# Proteome of human SU-DHL-6 lymphoma cells under DOT1L or EZH2 inhibition

SU-DHL-6 is a germinal-centre B-cell-like diffuse large B-cell lymphoma line that carries an activating EZH2 mutation. The cells were treated with vehicle (DMSO), a DOT1L inhibitor or an EZH2 inhibitor. DOT1L methylates histone H3 lysine 79. EZH2 is the catalytic subunit of Polycomb repressive complex 2, which represses genes through H3 lysine 27 trimethylation.

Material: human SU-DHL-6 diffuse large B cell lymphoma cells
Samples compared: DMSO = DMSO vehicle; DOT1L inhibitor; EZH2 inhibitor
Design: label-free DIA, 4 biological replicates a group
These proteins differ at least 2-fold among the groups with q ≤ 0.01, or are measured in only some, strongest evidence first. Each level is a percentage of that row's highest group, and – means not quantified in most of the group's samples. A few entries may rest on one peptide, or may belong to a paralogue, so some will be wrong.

| gene name | protein | DMSO | DOT1L inhibitor | EZH2 inhibitor |
| --- | --- | --- | --- | --- |
| CENPE | Centromere-associated protein E | 63 | 100 | 18 |
| SNX25 | Sorting nexin-25 | – | 100 | 7 |
| ITGA6 | Integrin alpha-6 | 33 | 56 | 100 |
| GBP2 | Guanylate-binding protein 2 | 19 | 43 | 100 |
| COL2A1 | Collagen alpha-1(II) chain | 31 | 47 | 100 |
| LGR5 | Leucine-rich repeat-containing G-protein coupled receptor 5 | 36 | 44 | 100 |
| CHST11 | Carbohydrate sulfotransferase 11 | 39 | 27 | 100 |
| LHFPL2 | LHFPL tetraspan subfamily member 2 protein | 26 | 52 | 100 |
| CLEC14A | C-type lectin domain family 14 member A | 35 | 40 | 100 |
| DHRS2 | Dehydrogenase/reductase SDR family member 2, mitochondrial | 38 | 40 | 100 |
| UGT3A2 | UDP-glucuronosyltransferase 3A2 | 30 | 31 | 100 |
| ENPP2 | Autotaxin | 34 | 46 | 100 |
| APOE | Apolipoprotein E | 45 | 60 | 100 |
| NECTIN2 | Nectin-2 | 31 | 45 | 100 |
| AKR1C3/AKR1C1 | Aldo-keto reductase family 1 member C3 | 20 | 21 | 100 |
| MS4A1 | B-lymphocyte antigen CD20 | 31 | 46 | 100 |
| GBP4 | Guanylate-binding protein 4 | 47 | 75 | 100 |
| KLHL14 | Kelch-like protein 14 | 26 | 72 | 100 |
| BMPR2 | Bone morphogenetic protein receptor type-2 | 50 | 41 | 100 |
| CD200R1 | Cell surface glycoprotein CD200 receptor 1 | 33 | 55 | 100 |
| GBP5 | Guanylate-binding protein 5 | 27 | 42 | 100 |
| NEO1 | Neogenin | 47 | 52 | 100 |
| SVIP | Small VCP/p97-interacting protein | 30 | 55 | 100 |
| HVCN1 | Voltage-gated hydrogen channel 1 | 46 | 68 | 100 |
| AK1 | Adenylate kinase isoenzyme 1 | 43 | 81 | 100 |
| CHST2 | Carbohydrate sulfotransferase 2 | 48 | 64 | 100 |
| CEACAM1 | Cell adhesion molecule CEACAM1 | 40 | 45 | 100 |
| APCDD1 | Protein APCDD1 | 38 | 33 | 100 |
| APLP2 | Amyloid beta precursor like protein 2 | 51 | 41 | 100 |
| APP | Amyloid-beta precursor protein | 56 | 49 | 100 |
| CA2 | Carbonic anhydrase 2 | 28 | 80 | 100 |
| MYL4 | Myosin light chain 4 | 36 | 100 | 41 |
| GBP7 | Guanylate-binding protein 7 | 39 | 73 | 100 |
| SQLE | Squalene monooxygenase | 50 | 52 | 100 |
| RGN | Regucalcin | 50 | 66 | 100 |
| IGF1R | Insulin-like growth factor 1 receptor | 59 | 50 | 100 |
| ARHGEF40 | Rho guanine nucleotide exchange factor 40 | 48 | 82 | 100 |
| ESAM | Endothelial cell-selective adhesion molecule | 47 | 80 | 100 |
| HBEGF | Proheparin-binding EGF-like growth factor | 51 | 43 | 100 |
| ABCG1 | ATP-binding cassette sub-family G member 1 | 100 | 89 | 47 |
| MDK | Midkine | 46 | 57 | 100 |
| MFNG | Beta-1,3-N-acetylglucosaminyltransferase manic fringe | 65 | 49 | 100 |
| BCL2 | Apoptosis regulator Bcl-2 | 48 | 56 | 100 |
| FGFRL1 | Fibroblast growth factor receptor-like 1 | 44 | 43 | 100 |
| CADM4 | Cell adhesion molecule 4 | 47 | 60 | 100 |
| NTHL1 | Endonuclease III-like protein 1 | 100 | 91 | 50 |
| ADGRE2 | Adhesion G protein-coupled receptor E2 | 41 | 100 | 67 |
| LDLRAD3 | Low-density lipoprotein receptor class A domain-containing protein 3 | 48 | 44 | 100 |
| COL6A1 | Collagen alpha-1(VI) chain | 42 | 70 | 100 |
| ABHD3 | Phospholipase ABHD3 | 43 | 57 | 100 |
| CD83 | CD83 antigen | 45 | 55 | 100 |
| PTPN2 | Tyrosine-protein phosphatase non-receptor type 2 | 47 | 48 | 100 |
| CXXC5 | CXXC-type zinc finger protein 5 | 58 | 46 | 100 |
| GPATCH4 | G patch domain-containing protein 4 | 70 | 46 | 100 |
| CYP4V2 | Cytochrome P450 4V2 | 40 | 38 | 100 |
| BCL11B | B-cell lymphoma/leukemia 11B | 58 | 49 | 100 |
| ITFG1 | T-cell immunomodulatory protein | 46 | 51 | 100 |
| RPN1 | Dolichyl-diphosphooligosaccharide--protein glycosyltransferase subunit 1 | 45 | 46 | 100 |
| PCDH9 | Protocadherin-9 | 44 | 50 | 100 |
| ABHD5 | 1-acylglycerol-3-phosphate O-acyltransferase ABHD5 | 49 | 62 | 100 |
| HPCAL1 | Hippocalcin-like protein 1 | 66 | 49 | 100 |
| CD99L2 | CD99 antigen-like protein 2 | 47 | 51 | 100 |
| ELL3 | RNA polymerase II elongation factor ELL3 | 74 | 100 | 49 |
| CERK | Ceramide kinase | 46 | 72 | 100 |

Under EZH2 inhibition many cell-surface and adhesion proteins rise, such as ITGA6, CEACAM1, NECTIN2, ESAM and the B-cell antigen CD20 (MS4A1), together with the interferon-inducible guanylate-binding proteins GBP2, GBP4 and GBP5. The mitotic kinesin CENPE moves the other way: it is highest with the DOT1L inhibitor and drops to 18% of that level with the EZH2 inhibitor. SNX25 was not detected in vehicle-treated cells.